Proteome time course of Zymomonas mobilis ZM4 after shifting from anaerobic to aerobic growth, with anaerobic controls

Zymomonas mobilis is an aerotolerant anaerobe and efficient ethanol producer. Here ZM4 cultures were grown anaerobically on glucose minimal medium to mid-exponential phase and then moved into air, with shaking in baffled flasks, and sampled over two hours. Parallel cultures kept anaerobic control for changes from mid- to late exponential growth. Oxygen is known to damage the iron-sulfur clusters of enzymes, including the last two enzymes of the MEP pathway for isoprenoid synthesis.

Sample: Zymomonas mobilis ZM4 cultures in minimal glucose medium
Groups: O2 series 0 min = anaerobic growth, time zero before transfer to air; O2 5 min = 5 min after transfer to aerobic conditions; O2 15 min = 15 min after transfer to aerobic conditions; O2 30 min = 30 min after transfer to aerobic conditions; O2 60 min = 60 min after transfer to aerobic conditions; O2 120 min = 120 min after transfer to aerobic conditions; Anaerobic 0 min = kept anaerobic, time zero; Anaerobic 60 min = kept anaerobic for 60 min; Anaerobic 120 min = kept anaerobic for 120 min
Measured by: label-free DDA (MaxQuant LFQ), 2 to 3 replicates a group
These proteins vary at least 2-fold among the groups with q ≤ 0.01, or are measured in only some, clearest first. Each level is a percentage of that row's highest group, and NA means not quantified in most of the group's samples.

gene	protein id	protein	O2 series 0 min	O2 5 min	O2 15 min	O2 30 min	O2 60 min	O2 120 min	Anaerobic 0 min	Anaerobic 60 min	Anaerobic 120 min
ZMO1824	Q5NLG2	Nitrogenase protein alpha chain (EC 1.18.6.1)	34	32	20	14	5	<1	100	77	52
ZMO1753	Q5NLN3	Oxidoreductase FAD/NAD(P)-binding domain protein	6	10	33	61	82	100	5	5	8
ZMO1826	Q5NLG0	Nitrogenase MoFe cofactor biosynthesis protein NifE (EC 1.18.6.1)	27	24	22	17	6	2	100	60	33
ZMO1825	Q5NLG1	Nitrogenase molybdenum-iron protein beta chain (EC 1.18.6.1)	43	46	39	22	9	4	100	86	55
nifH	Q5NLG3	Nitrogenase iron protein	42	40	40	28	15	8	100	84	67
ZMO1827	Q5NLF9	Nitrogenase molybdenum-iron cofactor biosynthesis protein NifN (EC 1.18.6.1)	28	27	21	9	4	1	100	72	51
ZMO1732	Q5NLQ4	Alkyl hydroperoxide reductase/ Thiol specific antioxidant/ Mal allergen	14	15	35	72	92	100	15	14	16
ZMO0678	Q5NPQ8	Nitroreductase	15	18	39	64	88	100	14	13	13
ZMO0085	Q5NRE5	Methyl-accepting chemotaxis sensory transducer	21	26	40	62	84	100	20	16	14
ZMO0399	Q5NQI1	Peptidase S74 domain-containing protein	<1	1	<1	2	2	2	9	62	100
ZMO0256	Q5NQX4	D-lactate dehydrogenase (EC 1.1.1.28)	25	33	57	85	98	100	17	21	33
ZMO1818	Q5NLG8	4Fe-4S ferredoxin iron-sulfur binding domain protein	82	73	65	69	35	8	87	94	100
ZMO0387	Q5NQJ3	Putative phage major head protein	9	7	9	7	6	5	18	66	100
ZMO1211	Q5NN75	Pyridine nucleotide-disulfide oxidoreductase dimerization region	23	26	50	88	96	100	24	23	25
ZMO1816	Q5NLH0	Transcriptional regulator, NifA, Fis Family	49	46	44	36	26	18	100	82	67
leuA	Q5NP33	2-isopropylmalate synthase (EC 2.3.3.13) (Alpha-IPM synthase) (Alpha-isopropylmalate synthase)	40	48	94	100	93	77	27	29	26
ZMO0443	Q5NQD8	Ribonucleoside-diphosphate reductase subunit beta (EC 1.17.4.1)	31	28	41	56	79	100	28	27	23
ZMO0394	Q5NQI6	Uncharacterized protein	10	7	3	3	5	7	18	47	100
ZMO0380	Q5NQK0	Portal protein	6	3	3	3	3	4	9	44	100
sacB	P0DJA3	Levansucrase	10	9	9	9	10	8	16	50	100
ZMO1817	Q5NLG9	Nitrogenase cofactor biosynthesis protein NifB	33	33	33	22	14	8	100	82	56
ZMO1570	Q5NM66	Formate acetyltransferase (EC 2.3.1.54)	94	100	100	87	55	30	95	98	92
sacC	P0DJA4	Extracellular sucrase	11	9	11	10	9	6	24	78	100
ZMO0423	Q5NQF7	FeS assembly protein SufB	38	37	51	62	78	100	33	32	31
ZMO0383	Q5NQJ7	Uncharacterized protein	4	5	5	3	3	3	17	69	100
ZMO0426	Q5NQF4	SufBD protein	32	29	37	57	77	100	34	35	36
ZMO0427	Q5NQF3	Cysteine desulfurase (EC 2.8.1.7)	36	34	43	56	75	100	36	37	39
ZMO1603	Q5NM33	Beta-lactamase hydrolase-like protein phosphatase-like domain-containing protein	28	32	46	78	95	100	32	29	32
ZMO1874	Q5NLB2	BolA family protein	28	25	34	62	78	100	35	33	39
ZMO0208	Q5NR22	GCN5-related N-acetyltransferase	59	73	100	44	20	36	23	41	72
ZMO1925	Q5NL61	Peptidase U32	92	98	86	74	49	36	100	97	91
ZMO0425	Q5NQF5	FeS assembly ATPase SufC	36	33	41	63	83	100	37	35	37
ZMO1113	Q5NNH3	FAD-dependent pyridine nucleotide-disulfide oxidoreductase	32	41	67	83	87	100	26	36	57
ZMO0429	Q5NQF2	Iron-sulfur cluster assembly accessory protein	34	30	32	56	76	100	35	37	38
ZMO1787	Q5NLJ9	Uncharacterized protein	11	10	12	13	19	30	33	88	100
ZMO1873	Q5NLB3	Glutaredoxin	28	30	34	55	73	100	34	39	43
ZMO1631	Q5NM05	TonB-dependent siderophore receptor	100	96	82	80	83	68	53	23	12
ZMO0033	Q5NRJ7	UPF0260 protein ZMO0033	99	100	62	23	11	11	62	50	44
ZMO0753	Q5NPI3	Glutaredoxin 3	45	44	72	88	100	97	37	38	39
ZMO0629	Q5NPV3	Flagellin	38	37	43	38	55	100	54	52	53
ZMO0681	Q5NPQ5	CRISPR-associated helicase Cas3 family	100	93	79	58	45	27	86	90	91
ZMO1040	Q5NNP6	TonB-dependent receptor	27	25	24	24	27	42	100	78	54
ZMO1861	D2YW28	2-nitropropane dioxygenase NPD	45	49	64	74	87	100	39	38	40
ZMO1417	Q5NML9	DEAD/DEAH box helicase domain protein	100	95	77	74	63	58	57	41	31
ZMO1834	Q5NLF2	Cysteine desulfurase NifS	31	37	26	30	28	30	100	97	75
ZMO1060	Q5NNM6	Superoxide dismutase (EC 1.15.1.1)	41	53	90	100	98	86	29	38	47
ZMO0101	Q5NRC9	NAD-dependent epimerase/dehydratase	35	37	40	38	51	100	41	44	41
ZMO0754	Q5NPI2	Sterol-binding domain protein	36	41	53	76	90	100	32	34	33
ZMO1754	Q5NLN2	Aldehyde Dehydrogenase	45	49	68	100	89	76	30	30	60
ZMO0389	Q5NQJ1	Constituent protein	NA	16	12	NA	NA	NA	44	70	100
ZMO0548	Q5NQ33	Signal transduction histidine kinase	82	80	60	51	40	31	100	100	71
ZMO1860	H2VFS5	VIT family protein	72	100	74	73	44	25	100	83	70
ZMO1372	Q5NMR4	Short-chain dehydrogenase/reductase SDR	19	22	40	40	28	24	14	31	100
ZMO0373	Q5NQK7	HTH cro/C1-type domain-containing protein	21	19	NA	NA	12	NA	49	100	64
ZMO1924	Q5NL62	Peptidase U32	88	87	70	68	52	39	100	99	93
ZMO0422	Q5NQF8	Transcriptional regulator, BadM/Rrf2 family	40	55	86	100	94	68	44	46	46
ZMO1039	Q5NNP7	Ribonucleoside-diphosphate reductase (EC 1.17.4.1)	43	41	49	57	73	100	51	45	41
ZMO1399	Q5NMN7	Fatty acid hydroxylase	68	60	59	57	48	36	89	87	100
ZMO0405	Q5NQH5	ATP-dependent Clp protease, ATP-binding subunit clpA	50	52	74	100	92	82	57	64	67
ZMO0824	Q5NPB2	Uncharacterized protein	89	100	85	88	54	31	50	39	44
ZMO1593	Q5NM43	Peptidase M61 domain protein	42	43	42	41	41	51	100	94	73
ZMO0398	Q5NQI2	Uncharacterized protein	19	NA	19	NA	NA	17	21	73	100
ZMO1522	Q5NMB4	TonB-dependent receptor	41	35	29	34	49	72	100	74	48
ZMO1828	Q5NLF8	Nitrogen fixation protein NifX	55	56	47	48	38	30	100	75	63
ZMO1842	Q5NLE4	FAD:protein FMN transferase (EC 2.7.1.180) (Flavin transferase)	61	63	48	44	34	34	100	81	54
ZMO0795	Q5NPE1	TonB-dependent receptor plug	100	84	69	72	61	43	57	34	27
ZMO1813	Q5NLH3	Electron transport complex subunit B	65	66	62	52	43	29	100	84	84
ZMO0357	Q5NQM3	Rod shape-determining protein MreD	44	44	38	41	50	100	40	34	28
ZMO0390	Q5NQJ0	Uncharacterized protein	24	25	24	24	22	19	35	63	100
ZMO0113	Q5NRB7	Para-aminobenzoate synthase, subunit I (EC 4.1.3.27)	100	99	91	87	73	49	87	98	95
hpf	Q5NRJ2	Ribosome hibernation promoting factor (HPF)	42	51	66	100	85	60	31	44	79
ZMO1426	Q5NML0	DNA repair protein RadC	100	95	74	81	66	34	78	76	72
dapE	Q5NM04	Succinyl-diaminopimelate desuccinylase	67	66	68	82	92	100	54	50	48
ZMO1387	Q5NMP9	Two component transcriptional regulator, winged helix family	52	50	48	63	76	100	99	97	86
ZMO1457	Q5NMH9	Major facilitator superfamily MFS_1	21	26	33	29	20	37	14	18	100
ZMO0174	Q5NR56	SnoaL	44	41	49	72	81	100	59	68	78
folE	Q5NN57	GTP cyclohydrolase 1 (EC 3.5.4.16) (GTP cyclohydrolase I) (GTP-CH-I)	95	99	100	60	52	47	46	45	28
ZMO1822	Q5NLG4	TonB-dependent siderophore receptor	100	98	94	99	98	85	69	45	36
ZMO0740	Q5NPJ6	CsbD family protein	50	59	85	100	94	84	37	51	84
ZMO0918	Q5NP18	Catalase (EC 1.11.1.6)	38	49	61	56	47	53	24	43	100
ZMO1094	Q5NNJ2	Beta-lactamase domain protein	61	34	40	55	71	69	79	83	100
ZMO1116	Q5NNH0	Glutamate synthase, small subunit	100	100	98	84	65	49	93	87	81
ZMO0069	Q5NRG1	Major tail tube protein	93	79	47	36	33	43	100	60	32
ZMO1304	Q5NMY2	YbjN domain-containing protein	65	71	58	58	77	100	58	53	37
ZMO1884	Q5NLA2	Epoxyqueuosine reductase QueH	81	91	77	71	66	42	100	93	92
ZMO0508	Q5NQ73	GCN5-related N-acetyltransferase	100	90	63	61	67	39	65	39	30
ZMO1563	Q5NM73	Salt-induced outer membrane protein	53	55	47	70	80	100	63	49	40
ZMO0286	Q5NQU4	26 kDa periplasmic immunogenic protein	52	55	80	88	89	82	31	48	100
ZMO1105	Q5NNI1	Histidine kinase	52	50	49	55	60	66	100	98	87
ddh	P30799	2-hydroxyacid dehydrogenase homolog	48	56	81	100	92	84	42	60	94
ZMO0122	Q5NRA8	Uncharacterized protein	67	76	94	100	91	74	40	46	75
ZMO0747	Q5NPI9	DUF3617 family protein	99	93	100	77	59	34	81	43	28
ZMO1700	Q5NLT6	Uncharacterized protein	41	43	38	57	72	72	64	63	100
ZMO1410	Q5NMM6	Bacterioferritin (EC 1.16.3.1)	51	55	62	75	76	85	40	59	100
ZMO1007	Q5NNS9	Uncharacterized protein	49	61	68	86	90	100	47	54	73
ZMO1648	Q5NLY8	Uracil-DNA glycosylase superfamily	43	38	42	62	70	100	39	45	44
ZMO2025	D9PNM7	Biopolymer transport protein ExbD/TolR	53	49	51	59	77	81	85	100	94
ZMO1776	Q5NLL0	Aminopeptidase (EC 3.4.11.-)	49	53	63	77	79	79	44	61	100
ZMO0128	Q5NRA2	TonB-dependent receptor	43	43	42	43	47	55	100	76	55
ZMO0560	Q5NQ21	Aminotransferase class I and II	51	59	52	56	51	40	100	84	60
ZMO1872	Q5NLB4	DUF4230 domain-containing protein	45	50	66	84	100	100	58	59	59
ZMO0011	Q5NRL9	RiboL-PSP-HEPN domain-containing protein	50	48	50	52	64	58	94	100	83
ZMO1020	Q5NNR6	Orn/DAP/Arg decarboxylase 2	91	85	48	40	41	41	68	100	69
ZMO1097	Q5NNI9	Thioredoxin	49	50	64	80	93	100	54	57	56
ZMO0301	Q5NQS9	PepSY-associated TM helix domain protein	61	55	54	57	52	35	100	90	59
ZMO0084	Q5NRE6	CheX protein	51	49	40	54	80	100	45	48	49
ZMO0083	Q5NRE7	CheA signal transduction histidine kinase	68	65	72	82	95	100	60	57	49
ZMO1198	Q5NN88	5-aminolevulinate synthase (EC 2.3.1.37) (5-aminolevulinic acid synthase) (Delta-ALA synthase) (Delta-aminolevulinate synthase)	76	85	84	84	77	100	74	70	47
msrA	Q5NNT8	Peptide methionine sulfoxide reductase MsrA	57	66	82	100	92	88	41	55	91
ZMO1386	Q5NMQ0	5-bromo-4-chloroindolyl phosphate hydrolysis protein	47	50	49	68	79	100	63	68	81
ZMO1607	Q5NM29	Septum formation initiator	92	100	56	81	65	36	56	48	53
ZMO0674	Q5NPR2	Cupin domain-containing protein	57	72	88	100	98	100	42	50	97
ZMO0994	Q5NNU2	Late embryogenesis abundant protein	66	71	88	100	84	75	37	55	75
ZMO0642	Q5NPU1	Flagellar basal body-associated protein FliL	58	54	44	53	68	85	100	90	77
ZMO1495	Q5NME1	ATP/cobalamin adenosyltransferase	49	53	71	95	98	100	52	51	50
ZMO0400	Q5NQI0	Uncharacterized protein	29	34	32	34	28	35	44	78	100
ZMO1815	Q5NLH1	TonB-dependent siderophore receptor	74	70	61	58	49	40	100	68	51
ZMO0606	Q5NPX5	Flagellar protein FlgJ N-terminal domain-containing protein	100	75	87	91	90	68	46	40	41
ZMO1402	Q5NMN4	Iron-sulfur cluster assembly accessory protein	45	49	77	75	100	92	40	37	39
ZMO0912	Q5NP24	DUF885 domain-containing protein	52	51	51	48	54	66	100	91	72
ZMO0309	Q5NQS1	Short-chain dehydrogenase/reductase SDR	70	82	85	84	78	73	38	48	100
ZMO0992	Q5NNU4	Peptidase S10 serine carboxypeptidase	73	71	69	65	62	48	100	89	67
ZMO1317	Q5NMW9	Thymidylate kinase	100	90	69	56	56	47	85	75	69
ZMO1286	Q5NN00	Sorbitol dehydrogenase small subunit	51	56	64	53	45	53	37	59	100
ZMO0477	Q5NQA4	Uncharacterized protein	57	54	40	60	68	100	69	75	72
ZMO1561	Q5NM75	Short-chain dehydrogenase/reductase SDR	48	49	52	73	85	100	67	59	55
ZMO0036	Q5NRJ4	DUF1491 family protein	46	49	53	78	92	100	40	60	73
ZMO0546	Q5NQ35	Sulphate transporter	93	88	100	64	59	38	71	57	56
ZMO1268	Q5NN18	DNA-binding MarR family transcriptional regulator	54	60	61	50	47	85	93	100	91
ZMO0469	Q5NQB2	Uncharacterized protein	96	67	68	53	50	47	68	63	100
rpsU	Q5NLS3	Small ribosomal subunit protein bS21	87	61	100	59	35	22	35	26	30
ZMO0571	Q5NQ10	Binding-protein-dependent transport systems inner membrane component	52	52	58	50	47	44	58	68	100
ZMO1291	Q5NMZ5	Peptidase S10 serine carboxypeptidase	49	50	48	48	54	65	96	100	83
ZMO0925	Q5NP11	Cold-shock DNA-binding domain protein	68	61	55	51	50	49	100	82	70
ZMO0428	Q3V8G5	FeS assembly SUF system protein	45	44	54	73	80	100	45	47	40
ZMO1403	Q5NMN3	Peptidase M23	87	75	64	53	51	34	36	47	100
ZMO1846	D2YW22	ABC transporter related protein	78	66	53	59	56	42	100	83	68
ZMO0044	Q5NRI6	Sel1 domain protein repeat-containing protein	73	100	86	57	51	32	68	40	34
tatB	Q5NN67	Sec-independent protein translocase protein TatB	78	78	74	82	90	54	100	30	33
ZMO1848	Q5NLD8	Periplasmic binding protein	74	71	65	58	50	43	100	82	66
ZMO0744	Q5NPJ2	Transporter	100	68	NA	46	51	NA	46	23	NA
ZMO0037	Q5NRJ3	Putative PTS IIA-like nitrogen-regulatory protein PtsN	49	50	57	77	84	100	48	64	73
ZMO1491	Q5NME5	Outer membrane protein beta-barrel domain-containing protein	93	100	63	56	65	64	60	53	39
ZMO0694	Q5NPP2	YfdX protein	92	89	95	97	83	59	49	59	100
ZMO1129	D2YW30	Uncharacterized protein	59	57	49	66	78	67	90	100	92
ZMO1260	Q5NN26	TonB-dependent receptor	53	60	58	45	44	45	100	89	71
ZMO1344	Q5NMU2	Aldo/keto reductase	55	55	46	52	54	53	76	80	100
ZMO1065	Q5NNM1	Phage shock protein C, PspC	95	93	100	92	76	42	82	65	48
ZMO1205	Q5NN81	Uncharacterized protein	79	91	82	88	56	45	100	98	82
ZMO0638	Q5NPU5	Uncharacterized protein	47	49	52	69	100	80	97	94	59
ZMO1296	Q5NMZ0	Uncharacterized protein	59	56	43	62	79	91	87	97	100
ZMO1750	Q5NLN6	Proteinase inhibitor I42 chagasin domain-containing protein	58	66	89	84	78	89	40	63	100
ZMO1470	Q5NMG6	Transglycosylase domain protein	52	42	41	63	100	80	69	49	57
ZMO1284	Q5NN02	Gluconate 2-dehydrogenase (Acceptor) (EC 1.1.99.3)	51	52	54	61	62	65	47	61	100
ZMO0021	Q5NRK9	4Fe-4S ferredoxin-type domain-containing protein	65	65	66	62	55	48	54	62	100
ZMO0448	Q5NQD3	Cell wall hydrolase SleB	100	85	84	73	59	46	83	85	84
ZMO1298	Q5NMY8	TonB-dependent receptor plug	72	72	71	68	55	43	100	74	55
ZMO0568	Q5NQ13	Succinate dehydrogenase hydrophobic membrane anchor subunit	67	77	63	68	71	100	41	39	39
ZMO0666	Q5NPS0	DUF1318 domain-containing protein	64	55	39	69	85	100	77	81	87
ZMO0263	Q5NQW7	Aspartyl protease	100	97	92	85	71	45	67	65	86
ZMO1373	H2VFQ7	Uncharacterized protein	48	44	45	56	55	56	32	46	100
ZMO1382	Q5NMQ4	Aminotransferase class-III	66	60	49	69	49	37	100	75	83
rpsN	Q5NQ52	Small ribosomal subunit protein uS14	84	89	100	84	60	45	58	47	45
ZMO1835	H2VFP9	Homocitrate synthase	NA	57	NA	59	48	NA	100	81	42
ZMO1476	Q5NMG0	Uncharacterized protein	100	95	95	86	81	40	96	73	73
ZMO1043	Q5NNP3	LemA family protein	38	47	50	52	69	79	55	70	100
ZMO1392	Q5NMP4	DUF2141 domain-containing protein	71	90	100	63	56	48	63	64	67
ZMO1285	Q5NN01	Glucose-methanol-choline oxidoreductase	65	70	72	72	66	57	49	65	100
ZMO0318	Q5NQR2	Short-chain dehydrogenase/reductase SDR	53	50	55	60	58	57	48	62	100
ZMO0002	Q5NRM8	Aminotransferase class I and II	93	87	77	68	85	100	57	56	44
ZMO0617	D2YW24	OmpA-like domain-containing protein	83	80	100	89	78	61	80	71	46
ZMO0930	Q5NP06	DUF2570 domain-containing protein	NA	NA	NA	NA	NA	NA	33	65	100
ZMO0614	H2VFS4	Flagellar basal body rod protein FlgB	65	61	92	86	88	100	68	64	46
ZMO1829	Q5NLF7	Nitrogen fixation protein	49	48	38	NA	NA	NA	100	83	41
ZMO0901	Q5NP35	Phage protein	47	42	52	61	76	87	89	96	100
ZMO1062	Q5NNM4	TonB C-terminal domain-containing protein	100	85	100	80	88	41	56	47	57
ZMO1026	Q5NNR0	Uncharacterized protein	100	63	57	63	52	43	65	53	55
ZMO0262	Q5NQW8	Heme exporter protein B	43	37	NA	NA	NA	NA	NA	100	NA
ZMO1206	Q5NN80	Transcriptional regulator, LysR family	82	79	81	72	70	48	86	100	73
ZMO1467	Q5NMG9	ABC-2 type transporter	100	86	81	81	65	47	97	70	62
ZMO1920	Q5NL66	Sulfur globule protein	49	46	42	61	66	100	44	58	65
ZMO1261	Q5NN25	Extracellular solute-binding protein family 3	88	88	100	63	68	67	54	57	43
ZMO0001	Q5NRM9	TonB-dependent receptor plug	100	94	93	74	95	94	84	67	45
ZMO0116	Q5NRB4	Transcriptional regulator, BadM/Rrf2 family	60	54	48	56	74	82	84	100	92
ZMO2005	D2N0W2	ATP synthase protein I	100	88	76	82	67	46	84	58	70
ZMO1265	Q5NN21	Metal-binding protein	77	76	79	63	57	48	82	100	83
ZMO0751	Q5NPI5	Mov34/MPN/PAD-1 family protein	70	77	100	61	74	53	64	49	60
ZMO1611	Q5NM25	DUF3618 domain-containing protein	67	91	100	87	74	47	86	65	83
fabZ	Q9X5F5	3-hydroxyacyl-[acyl-carrier-protein] dehydratase FabZ	66	49	51	54	62	67	62	100	78

Nitrogenase components (NifH, the MoFe protein chains, NifE, NifN-like ZMO1827 and NifB) and the oxygen-sensitive formate acetyltransferase fall over the two hours after air exposure, formate acetyltransferase only after the first 15 min. Over the same period the Suf iron-sulfur assembly proteins (SufB, SufBD, cysteine desulfurase), a BolA-family protein, the FAD/NAD(P)-binding oxidoreductase ZMO1753, an alkyl hydroperoxide reductase, a nitroreductase and D-lactate dehydrogenase rise. The anaerobic controls were separate cultures, stirred rather than shaken: their nitrogenase levels at time zero are higher than in the aerobic series, and over time they accumulate phage structural proteins and levansucrase, which do not rise in the aerated cultures.